# Cecal content metabolites (CE-TOFMS, negative mode) in mice housed at 4, 22 or 36 °C

Mice were kept for a week at 4 °C, 22 °C or 36 °C ambient temperature, and their cecal contents were analysed for small anionic metabolites by capillary electrophoresis time-of-flight mass spectrometry. The cecum is the main site of bacterial fermentation in the mouse, producing short-chain fatty acids such as butyrate. Mice in the cold eat considerably more to sustain heat production, so the cecal contents of the three groups also differ in food intake.

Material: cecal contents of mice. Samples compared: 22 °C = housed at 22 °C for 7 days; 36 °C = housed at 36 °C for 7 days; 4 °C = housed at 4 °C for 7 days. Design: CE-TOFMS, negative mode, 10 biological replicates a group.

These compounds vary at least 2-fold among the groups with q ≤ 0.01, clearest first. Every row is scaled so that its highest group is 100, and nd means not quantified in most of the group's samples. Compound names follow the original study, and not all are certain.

{"Metabolite": "Isobutyryl-CoA", "22 °C": 33, "36 °C": 12, "4 °C": 100}
{"Metabolite": "Isovaleric acid", "22 °C": 62, "36 °C": 100, "4 °C": 26}
{"Metabolite": "Glucose 6-phosphate", "22 °C": 45, "36 °C": 22, "4 °C": 100}
{"Metabolite": "Acetyl-CoA", "22 °C": 53, "36 °C": 25, "4 °C": 100}
{"Metabolite": "ADP", "22 °C": 57, "36 °C": 31, "4 °C": 100}
{"Metabolite": "Sedoheptulose 7-phosphate", "22 °C": 47, "36 °C": 27, "4 °C": 100}
{"Metabolite": "3-Phenylpropionic acid", "22 °C": 71, "36 °C": 33, "4 °C": 100}
{"Metabolite": "Butyric acid", "22 °C": 68, "36 °C": 37, "4 °C": 100}
{"Metabolite": "UDP-glucose", "22 °C": 89, "36 °C": 39, "4 °C": 100}
{"Metabolite": "Cysteic acid", "22 °C": 58, "36 °C": 49, "4 °C": 100}
{"Metabolite": "Citric acid", "22 °C": 54, "36 °C": 43, "4 °C": 100}
{"Metabolite": "Sorbitol 6-phosphate", "22 °C": 41, "36 °C": 38, "4 °C": 100}
{"Metabolite": "UDP", "22 °C": 61, "36 °C": 42, "4 °C": 100}
{"Metabolite": "NAD+", "22 °C": 82, "36 °C": 48, "4 °C": 100}
{"Metabolite": "N-Acetylaspartic acid", "22 °C": 65, "36 °C": 100, "4 °C": 47}
{"Metabolite": "FAD", "22 °C": 77, "36 °C": 44, "4 °C": 100}
{"Metabolite": "S-Sulfocysteine", "22 °C": 52, "36 °C": 100, "4 °C": 46}
{"Metabolite": "N-Acetylglucosamine 1-phosphate", "22 °C": 58, "36 °C": 48, "4 °C": 100}
{"Metabolite": "Glucose 1-phosphate", "22 °C": 59, "36 °C": 43, "4 °C": 100}
{"Metabolite": "UDP-N-acetylglucosamine", "22 °C": 85, "36 °C": 50, "4 °C": 100}
{"Metabolite": "Succinic acid", "22 °C": 62, "36 °C": 100, "4 °C": 48}
{"Metabolite": "Isethionic acid", "22 °C": 51, "36 °C": 100, "4 °C": 45}
{"Metabolite": "3-Phosphoglyceric acid", "22 °C": 58, "36 °C": 49, "4 °C": 100}
{"Metabolite": "Ribulose 5-phosphate", "22 °C": 60, "36 °C": 47, "4 °C": 100}
{"Metabolite": "dTDP", "22 °C": 78, "36 °C": 50, "4 °C": 100}

Most of the rows that differ are highest in cold-exposed mice, including sugar phosphates, nucleotides, UDP-sugars and CoA esters such as acetyl-CoA and isobutyryl-CoA, all typical intracellular metabolites. This pattern may partly reflect the greater food intake and gut content turnover of mice in the cold. Isovalerate and succinate instead peak at 36 °C, whereas butyrate is highest at 4 °C.